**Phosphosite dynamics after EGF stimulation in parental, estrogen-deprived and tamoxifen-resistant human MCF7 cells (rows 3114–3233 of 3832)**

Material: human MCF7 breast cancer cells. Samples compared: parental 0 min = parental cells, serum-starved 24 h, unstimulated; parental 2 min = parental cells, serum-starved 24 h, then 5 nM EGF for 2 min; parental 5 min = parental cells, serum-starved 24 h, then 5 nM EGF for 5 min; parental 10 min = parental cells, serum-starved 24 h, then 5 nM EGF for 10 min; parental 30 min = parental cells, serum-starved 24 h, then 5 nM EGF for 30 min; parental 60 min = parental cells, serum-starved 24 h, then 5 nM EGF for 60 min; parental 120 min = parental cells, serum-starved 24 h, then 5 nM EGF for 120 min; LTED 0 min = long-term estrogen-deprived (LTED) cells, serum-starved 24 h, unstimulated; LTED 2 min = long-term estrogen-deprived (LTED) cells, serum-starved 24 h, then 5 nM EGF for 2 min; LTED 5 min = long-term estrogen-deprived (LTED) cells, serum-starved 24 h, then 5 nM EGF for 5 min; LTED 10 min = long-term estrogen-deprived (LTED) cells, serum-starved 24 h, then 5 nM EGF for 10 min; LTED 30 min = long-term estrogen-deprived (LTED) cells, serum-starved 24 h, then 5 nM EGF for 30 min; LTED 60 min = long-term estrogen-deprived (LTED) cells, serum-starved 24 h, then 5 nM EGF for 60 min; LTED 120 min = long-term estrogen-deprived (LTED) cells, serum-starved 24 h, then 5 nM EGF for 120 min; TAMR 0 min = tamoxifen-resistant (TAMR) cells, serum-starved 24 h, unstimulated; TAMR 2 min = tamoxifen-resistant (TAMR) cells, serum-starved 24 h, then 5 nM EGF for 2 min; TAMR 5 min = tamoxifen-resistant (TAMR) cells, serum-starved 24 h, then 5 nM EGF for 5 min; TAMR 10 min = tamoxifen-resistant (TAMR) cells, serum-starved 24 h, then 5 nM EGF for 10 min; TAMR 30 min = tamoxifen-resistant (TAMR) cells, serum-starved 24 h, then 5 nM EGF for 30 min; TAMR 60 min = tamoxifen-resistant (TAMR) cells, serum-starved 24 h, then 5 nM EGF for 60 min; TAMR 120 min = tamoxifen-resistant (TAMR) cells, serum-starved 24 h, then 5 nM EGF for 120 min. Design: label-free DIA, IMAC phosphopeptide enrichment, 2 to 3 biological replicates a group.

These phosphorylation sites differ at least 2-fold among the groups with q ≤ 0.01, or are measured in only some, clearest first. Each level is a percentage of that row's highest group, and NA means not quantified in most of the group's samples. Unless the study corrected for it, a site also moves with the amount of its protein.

gene,site,accession,name,parental 0 min,parental 2 min,parental 5 min,parental 10 min,parental 30 min,parental 60 min,parental 120 min,LTED 0 min,LTED 2 min,LTED 5 min,LTED 10 min,LTED 30 min,LTED 60 min,LTED 120 min,TAMR 0 min,TAMR 2 min,TAMR 5 min,TAMR 10 min,TAMR 30 min,TAMR 60 min,TAMR 120 min
HECTD1,S1571,Q9ULT8,E3 ubiquitin-protein ligase HECTD1,26,29,25,29,38,37,39,100,86,62,NA,77,54,74,22,NA,NA,NA,NA,NA,27
STK10,S417,O94804,Serine/threonine-protein kinase 10,20,NA,51,40,34,NA,31,50,90,100,88,87,70,73,68,74,87,96,94,93,88
MCRIP1,S21,C9JLW8,Mapk-regulated corepressor-interacting protein 1,67,63,59,54,71,74,73,66,66,62,79,72,83,100,39,33,42,37,54,51,52
FANCD2,S891,Q9BXW9,Fanconi anemia group D2 protein,NA,NA,22,31,40,NA,NA,NA,NA,NA,86,84,100,NA,NA,NA,NA,NA,NA,NA,NA
MCM6,S13,Q14566,DNA replication licensing factor MCM6,37,32,35,35,25,25,33,38,42,36,33,32,32,38,100,70,52,73,71,70,63
FNBP4,S116,Q8N3X1,Formin-binding protein 4,69,80,66,70,69,67,74,56,48,52,37,38,49,58,93,94,62,90,85,89,100
PLEKHG5,S193,O94827,Pleckstrin homology domain-containing family G member 5,92,99,76,88,93,89,100,29,NA,NA,16,21,NA,22,NA,52,44,20,25,22,35
EIF5,S229,P55010,Eukaryotic translation initiation factor 5,48,41,42,44,44,42,42,41,39,41,26,39,44,42,83,95,79,78,89,100,85
CAMSAP1,S563,Q5T5Y3,Calmodulin-regulated spectrin-associated protein 1,97,99,85,89,100,95,83,80,75,73,78,75,80,74,72,29,23,50,54,59,59
TP53I11,S14,O14683,Tumor protein p53-inducible protein 11,51,48,38,41,42,48,44,35,28,26,17,16,21,18,94,94,100,72,64,64,56
ZMYND8,S460,Q9ULU4,MYND-type zinc finger-containing chromatin reader ZMYND8,41,47,43,47,46,38,34,59,68,58,63,69,61,73,65,79,78,87,100,89,75
NASP,S191,P49321,Nuclear autoantigenic sperm protein,NA,NA,NA,NA,26,29,NA,NA,35,39,48,34,35,45,63,59,59,60,93,100,87
PRKD1,S249,Q15139,Serine/threonine-protein kinase D1,52,48,66,50,57,57,62,59,96,100,84,79,63,64,NA,26,58,28,NA,NA,20
CDK16,S12,Q00536,Cyclin-dependent kinase 16,28,NA,28,29,28,33,37,52,59,56,50,44,60,47,100,76,62,59,64,62,42
PPP2R3A,S155,Q06190,Serine/threonine-protein phosphatase 2A regulatory subunit B'' subunit alpha,32,54,60,38,38,33,28,NA,29,38,31,24,NA,NA,45,100,92,65,39,42,36
FBXO28,S344,Q9NVF7,F-box only protein 28,44,65,59,53,64,64,59,100,97,95,94,89,92,88,42,37,43,31,27,30,27
SDF4,S158,Q9BRK5,45 kDa calcium-binding protein,NA,NA,NA,NA,NA,NA,NA,98,69,75,72,79,100,86,NA,NA,30,30,NA,NA,NA
FAM83B,S869,Q5T0W9,Protein FAM83B,85,100,89,90,95,98,91,71,86,72,82,73,74,79,36,24,27,30,32,37,36
USP35,S982,Q9P2H5,Ubiquitin carboxyl-terminal hydrolase 35,23,23,53,65,43,31,26,40,47,70,77,92,100,46,NA,46,NA,48,54,NA,32
RCOR2,S213,Q8IZ40,REST corepressor 2,77,86,89,81,100,94,98,NA,NA,NA,NA,NA,NA,NA,NA,22,NA,32,NA,38,38
MAP1S,S472,Q66K74,Microtubule-associated protein 1S,46,34,31,37,52,46,44,92,82,78,92,84,99,100,90,74,80,75,66,73,78
RAD50,S640,Q92878,DNA repair protein RAD50,NA,NA,100,37,NA,NA,NA,44,58,NA,NA,NA,NA,NA,NA,NA,NA,NA,NA,NA,NA
SNUPN,S350,O95149,Snurportin-1,76,98,81,87,100,89,81,39,44,32,55,43,41,42,59,34,22,68,55,62,63
VIPAS39,S93,Q9H9C1,Spermatogenesis-defective protein 39 homolog,NA,27,NA,NA,NA,NA,NA,30,48,100,31,38,28,26,41,57,71,18,27,27,20
NCOR1,S2337,O75376,Nuclear receptor corepressor 1,100,87,82,75,93,82,96,54,50,51,39,24,36,42,78,33,29,45,38,28,48
ULK1,S638,O75385,Serine/threonine-protein kinase ULK1,67,94,92,68,49,63,57,23,34,22,23,23,24,25,96,79,100,89,85,95,85
IRF2BP2,S15,Q7Z5L9,Interferon regulatory factor 2-binding protein 2,27,36,32,28,35,31,34,41,49,51,46,55,56,78,51,46,48,53,85,77,100
MIER3,S156,Q7Z3K6,Mesoderm induction early response protein 3,51,52,47,49,55,50,55,44,46,48,45,39,41,45,100,77,77,96,74,87,96
BAP1,S319,Q92560,Ubiquitin carboxyl-terminal hydrolase BAP1,NA,NA,NA,NA,NA,NA,NA,NA,NA,NA,NA,NA,NA,NA,100,16,NA,NA,NA,NA,NA
EPN1,S435,Q9Y6I3,Epsin-1,39,36,48,64,62,48,44,36,36,62,96,99,100,67,20,26,37,65,68,52,33
IFT140,S1443,Q96RY7,Intraflagellar transport protein 140 homolog,NA,18,73,72,100,99,29,21,16,22,76,26,94,28,NA,22,22,NA,37,22,18
TPX2,S738,Q9ULW0,Targeting protein for Xklp2,66,68,97,100,47,71,68,64,65,95,98,66,66,64,20,31,37,54,29,22,18
ATP2B2,S1242,Q01814,Plasma membrane calcium-transporting ATPase 2,31,30,27,NA,NA,30,24,NA,NA,NA,NA,NA,NA,30,70,100,87,75,99,97,86
SON,S1782,P18583,Protein SON,95,93,86,92,95,100,97,88,76,77,46,76,81,88,26,33,38,26,27,40,40
RNF19A,S69,Q9NV58,E3 ubiquitin-protein ligase RNF19A,36,21,21,34,26,26,36,100,47,52,29,48,48,45,37,31,22,NA,NA,NA,30
EXOSC4,S96,Q9NPD3,Exosome complex component RRP41,37,NA,41,37,37,36,33,75,100,85,85,81,85,86,65,72,65,67,76,80,72
EPN2,S173,O95208,Epsin-2,90,92,82,100,84,87,85,60,61,49,47,48,50,50,51,28,26,34,35,34,35
BRIP1,S1106 and/or S1109,Q9BX63,Fanconi anemia group J protein,47,26,60,42,32,31,65,90,95,94,82,85,86,100,39,33,NA,16,18,NA,26
SUCO,S1226,Q9UBS9,SUN domain-containing ossification factor,91,100,91,74,94,95,91,74,70,21,57,63,65,78,60,41,37,24,45,53,60
CEP170,S359,Q5SW79,Centrosomal protein of 170 kDa,100,77,73,78,72,69,89,67,61,60,56,53,50,57,50,33,43,46,38,37,46
ZFC3H1,S949,O60293,Zinc finger C3H1 domain-containing protein,95,93,87,92,87,100,93,NA,25,28,27,NA,20,NA,52,46,NA,37,26,NA,46
PLEC,S4382,Q15149,Plectin,52,24,32,27,26,39,51,100,85,70,75,78,76,68,33,41,54,31,27,55,40
SLC4A7,S84,Q9Y6M7,Sodium bicarbonate cotransporter 3,44,37,40,44,45,42,46,86,65,77,77,74,75,76,66,92,72,87,83,79,100
RHBDF2,S166 and/or S171,Q6PJF5,Inactive rhomboid protein 2,65,48,34,67,94,100,84,42,30,NA,42,34,36,41,57,47,NA,NA,36,47,91
H2BC12L,S39,P57053,Histone H2B type F-S,NA,NA,32,NA,NA,35,43,77,82,68,80,86,94,100,61,61,59,52,56,57,71
PXN,S85,P49023,Paxillin,85,89,85,92,93,91,58,77,83,56,59,87,100,69,45,27,25,31,58,62,34
ZMYND8,S444,Q9ULU4,MYND-type zinc finger-containing chromatin reader ZMYND8,82,63,35,38,56,58,61,52,50,25,27,32,37,42,100,60,57,45,53,84,86
H3-3A,T46,P84243,Histone H3.3,20,29,36,31,29,32,33,69,60,54,72,88,50,100,34,35,35,32,35,33,40
ELF1,S187,P32519,ETS-related transcription factor Elf-1,78,68,66,72,66,81,73,90,100,88,81,91,82,85,29,24,44,30,37,31,38
ARHGAP32,S1220,A7KAX9,Rho GTPase-activating protein 32,78,83,70,86,85,71,75,100,63,58,58,84,70,86,NA,NA,NA,NA,NA,NA,23
GSE1,T433,Q14687,Genetic suppressor element 1,97,100,86,91,68,97,97,71,52,55,31,61,51,48,35,18,35,22,32,22,NA
HSPB1,S199,P04792,Heat shock protein beta-1,77,92,78,85,84,90,80,43,45,44,37,40,41,48,100,77,68,73,88,95,81
RETREG3,S26,Q86VR2,Reticulophagy regulator 3,NA,NA,NA,NA,20,NA,NA,NA,NA,NA,17,NA,19,NA,43,81,60,54,86,94,100
UIMC1,S677,Q96RL1,BRCA1-A complex subunit RAP80,46,42,39,44,49,49,42,48,37,49,46,44,54,57,100,75,82,62,85,88,80
PKMYT1,S143,Q99640,Membrane-associated tyrosine- and threonine-specific cdc2-inhibitory kinase,82,84,80,82,89,94,100,38,50,41,46,47,47,54,19,41,38,36,29,36,31
DNM2,S848,P50570,Dynamin-2,80,71,67,77,73,78,62,87,75,100,83,92,92,98,49,30,45,39,43,44,32
ZDHHC5,S554,Q9C0B5,Palmitoyltransferase ZDHHC5,96,93,83,73,90,94,84,100,95,84,86,80,81,78,44,28,34,35,34,35,43
REEP5,S188,Q00765,Receptor expression-enhancing protein 5,26,23,NA,NA,NA,24,25,29,NA,NA,35,NA,NA,NA,100,NA,NA,84,NA,NA,NA
TSPAN13,S143,O95857,Tetraspanin-13,81,100,92,82,90,76,100,74,66,76,79,83,81,69,31,29,51,44,34,34,48
PYGB,S430,P11216,"Glycogen phosphorylase, brain form",76,96,77,64,95,70,77,68,88,91,100,100,98,83,28,19,29,39,56,41,41
SIK2,S576,Q9H0K1,Serine/threonine-protein kinase SIK2,78,81,81,67,80,99,98,81,100,NA,72,NA,64,86,NA,NA,NA,17,NA,NA,NA
SNX3,S72,O60493,Sorting nexin-3,41,41,43,35,40,39,32,98,91,91,100,94,88,92,50,50,55,52,58,48,56
IRS2,S577,Q9Y4H2,Insulin receptor substrate 2,NA,NA,NA,NA,NA,28,NA,61,79,79,78,86,97,100,NA,NA,NA,NA,NA,NA,NA
CREB1,S326,P16220,Cyclic AMP-responsive element-binding protein 1,36,33,34,29,51,49,40,41,37,54,44,56,49,53,60,68,74,81,79,100,93
PHF3,S1758,Q92576,PHD finger protein 3,93,78,70,66,79,73,100,NA,NA,NA,NA,NA,NA,33,NA,27,NA,NA,NA,NA,NA
KIF22,S427,Q14807,Kinesin-like protein KIF22,41,45,38,34,32,34,33,90,100,90,76,83,77,66,17,NA,24,35,43,35,33
PHC3,S842,Q8NDX5,Polyhomeotic-like protein 3,40,31,46,49,48,53,54,37,36,55,78,40,44,45,54,72,100,87,73,52,59
DSN1,S109,Q9H410,Kinetochore-associated protein DSN1 homolog,68,83,94,70,89,90,93,82,92,86,89,100,97,99,44,37,40,36,37,37,38
ESF1,S198,Q9H501,ESF1 homolog,87,100,93,96,99,78,71,57,42,56,62,68,61,46,47,56,83,91,80,80,55
TBC1D4,S666,O60343,TBC1 domain family member 4,78,82,86,77,93,100,92,46,57,54,72,74,71,63,41,29,49,46,53,62,58
CTNND1,S899,O60716,Catenin delta-1,97,95,95,77,96,100,92,86,85,69,61,100,81,82,68,33,NA,54,69,55,61
BRIP1,S505,Q9BX63,Fanconi anemia group J protein,43,43,47,33,44,43,68,43,92,46,100,84,97,43,24,19,20,21,23,23,22
LAD1,S423,O00515,Ladinin-1,37,22,40,36,42,40,46,24,23,21,NA,25,NA,26,58,100,84,33,43,42,44
ULK3,S464,Q6PHR2,Serine/threonine-protein kinase ULK3,67,61,61,69,61,59,78,100,91,92,59,97,92,98,47,42,35,46,44,49,58
BPTF,S572,Q12830,Nucleosome-remodeling factor subunit BPTF,85,78,72,73,85,77,81,45,40,47,39,42,39,48,100,91,84,83,81,88,88
ARHGAP29,S499,Q52LW3,Rho GTPase-activating protein 29,NA,NA,NA,NA,NA,NA,NA,100,62,69,40,59,51,55,NA,NA,NA,NA,NA,NA,NA
COIL,T303,P38432,Coilin,97,58,57,75,75,100,100,59,49,54,53,52,67,61,61,NA,32,39,27,36,43
MED1,S1223,Q15648,Mediator of RNA polymerase II transcription subunit 1,84,100,91,93,93,74,86,50,51,49,48,49,41,21,96,50,52,91,73,78,58
DAB2IP,Y945,Q5VWQ8,Disabled homolog 2-interacting protein,NA,NA,36,33,NA,NA,NA,59,99,100,96,66,99,89,30,55,75,46,56,49,50
MDN1,S4538,Q9NU22,Midasin,69,42,37,36,38,57,59,43,24,21,22,38,40,36,100,72,80,57,93,97,92
PLEKHA6,S459,Q9Y2H5,Pleckstrin homology domain-containing family A member 6,72,94,100,NA,80,80,80,NA,NA,NA,40,25,33,33,NA,NA,NA,NA,NA,NA,NA
CAMSAP3,S1031,Q9P1Y5,Calmodulin-regulated spectrin-associated protein 3,82,100,75,53,94,81,100,40,38,37,53,38,59,58,35,19,20,21,31,41,40
PLPBP,S244,O94903,Pyridoxal phosphate homeostasis protein,NA,NA,NA,NA,NA,NA,NA,67,49,73,52,81,80,100,NA,21,24,24,NA,NA,NA
ACTL6A,S233,O96019,Actin-like protein 6A,91,74,80,76,74,83,77,47,49,42,44,48,46,47,92,100,83,87,85,90,86
UBE2O,S73,Q9C0C9,(E3-independent) E2 ubiquitin-conjugating enzyme,38,34,33,32,33,32,36,57,56,55,79,64,66,64,72,100,78,65,78,74,69
ASH1L,S918,Q9NR48,Histone-lysine N-methyltransferase ASH1L,67,67,82,79,83,86,100,NA,NA,26,NA,25,NA,NA,NA,NA,NA,NA,NA,NA,NA
C2CD4D,S128,B7Z1M9,C2 calcium-dependent domain-containing protein 4D,78,76,79,92,100,84,91,NA,NA,NA,NA,25,25,NA,NA,NA,NA,NA,NA,NA,NA
PRR14L,S1029,Q5THK1,Protein PRR14L,100,89,78,59,82,83,88,61,33,56,42,66,73,48,25,20,28,23,23,25,24
MORC2,S743,Q9Y6X9,ATPase MORC2,99,100,79,47,98,87,100,65,61,57,30,50,53,61,87,65,33,44,61,67,94
PLCH1,S1012,Q4KWH8,"1-phosphatidylinositol 4,5-bisphosphate phosphodiesterase eta-1",41,29,32,34,26,35,34,89,80,68,84,91,100,78,83,78,72,44,50,46,48
CASZ1,S57,Q86V15,Zinc finger protein castor homolog 1,82,95,88,100,95,92,93,42,49,40,51,48,32,29,34,40,38,46,36,24,34
RPS20,T9,P60866,Small ribosomal subunit protein uS10,19,21,NA,24,NA,19,21,NA,29,34,62,37,28,31,38,80,100,88,62,40,30
TJP1,S617,Q07157,Tight junction protein 1,99,90,82,84,96,94,100,59,57,53,54,57,56,66,63,35,31,43,51,53,54
PACS2,S331,Q86VP3,Phosphofurin acidic cluster sorting protein 2,38,31,26,26,34,34,39,61,52,48,55,60,62,58,79,100,82,79,86,82,78
WASHC2A,S478,Q641Q2,WASH complex subunit 2A,NA,NA,39,NA,NA,NA,NA,NA,NA,41,41,NA,NA,NA,NA,NA,69,100,NA,NA,NA
SBNO1,S214,A3KN83,Protein strawberry notch homolog 1,61,52,58,67,57,45,46,46,38,50,52,48,34,37,99,58,71,100,92,82,81
KAT6B,S1048,Q8WYB5,Histone acetyltransferase KAT6B,91,100,90,98,97,99,92,38,36,37,36,36,30,42,45,38,44,36,37,37,42
DYNC1H1,S1230,Q14204,Cytoplasmic dynein 1 heavy chain 1,86,92,95,78,87,84,77,91,86,75,84,77,95,100,41,41,37,40,46,41,36
CEP78,S327,Q5JTW2,Centrosomal protein of 78 kDa,72,49,64,71,75,66,60,90,84,83,77,92,100,NA,NA,NA,27,27,NA,NA,NA
ANKIB1,S782,Q9P2G1,Ankyrin repeat and IBR domain-containing protein 1,NA,NA,33,25,23,22,NA,70,98,100,NA,NA,72,67,29,NA,54,42,35,26,30
NUMA1,S1830,Q14980,Nuclear mitotic apparatus protein 1,40,55,47,43,31,25,39,69,76,70,100,58,56,80,51,60,66,70,50,42,40
FASN,S1584,P49327,Fatty acid synthase,22,27,24,33,34,22,39,97,69,90,82,83,100,87,18,23,50,30,50,22,59
EIF4ENIF1,S115,Q9NRA8,Eukaryotic translation initiation factor 4E transporter,33,73,62,34,37,40,45,86,83,100,75,78,52,67,NA,44,41,31,29,20,18
POP4,S10,O95707,Ribonuclease P protein subunit p29,32,NA,NA,29,33,36,35,55,65,67,70,71,53,66,100,76,77,91,82,80,74
NECTIN1,S434,Q15223,Nectin-1,72,93,89,79,100,84,100,51,49,52,49,48,43,51,34,34,32,30,27,29,34
FAM193A,S1144,P78312,Protein FAM193A,96,100,87,84,78,87,84,91,78,88,95,78,81,86,28,18,27,28,29,26,31
CMPK1,S147,P30085,UMP-CMP kinase,NA,NA,NA,NA,NA,25,44,50,65,64,41,55,61,66,92,97,87,100,94,88,95
ZNF337,S148,Q9Y3M9,Zinc finger protein 337,92,83,92,93,100,84,88,54,59,76,80,52,45,60,27,43,65,47,41,35,40
KRT8,S24,P05787,"Keratin, type II cytoskeletal 8",91,64,94,66,82,92,100,56,60,56,75,71,80,86,49,34,28,29,29,38,32
FBXW5,S284,Q969U6,F-box/WD repeat-containing protein 5,39,48,51,38,46,43,44,81,86,88,62,85,71,66,80,100,95,87,85,73,87
OGFR,S378,Q9NZT2,Opioid growth factor receptor,87,84,79,86,91,93,92,53,49,54,56,59,56,61,90,83,79,93,95,100,87
TASOR2,S19,Q5VWN6,Protein TASOR 2,38,32,34,36,31,33,32,65,100,58,61,68,61,57,42,54,45,46,38,48,37
CIC,S1345,Q96RK0,Protein capicua homolog,66,39,NA,NA,18,37,72,NA,NA,NA,NA,NA,NA,NA,100,54,NA,NA,NA,NA,76
CEP68,S435,Q76N32,Centrosomal protein of 68 kDa,66,100,67,71,79,86,80,22,31,22,NA,24,29,26,NA,NA,NA,NA,NA,NA,22
TMEM63B,S102,Q5T3F8,Mechanosensitive cation channel TMEM63B,64,81,74,76,84,95,78,34,38,NA,NA,29,35,NA,85,100,79,69,73,76,57
CEP250,S2229,Q9BV73,Centrosome-associated protein CEP250,83,100,81,NA,68,90,83,83,73,97,83,94,87,81,42,53,48,37,39,45,36
BAZ1B,S152,Q9UIG0,Tyrosine-protein kinase BAZ1B,64,82,100,53,84,63,87,32,34,27,40,30,38,43,65,44,37,39,46,47,55
NCOR1,Y1737,O75376,Nuclear receptor corepressor 1,63,63,71,64,73,100,95,NA,58,67,59,41,56,NA,NA,23,NA,22,22,19,38
NECTIN1,S435,Q15223,Nectin-1,72,93,92,79,100,84,100,51,49,52,49,48,43,51,34,34,32,30,27,29,34
KAT6A,S1089,Q92794,Histone acetyltransferase KAT6A,77,77,68,81,80,73,100,NA,NA,30,51,36,32,NA,51,NA,88,86,64,45,NA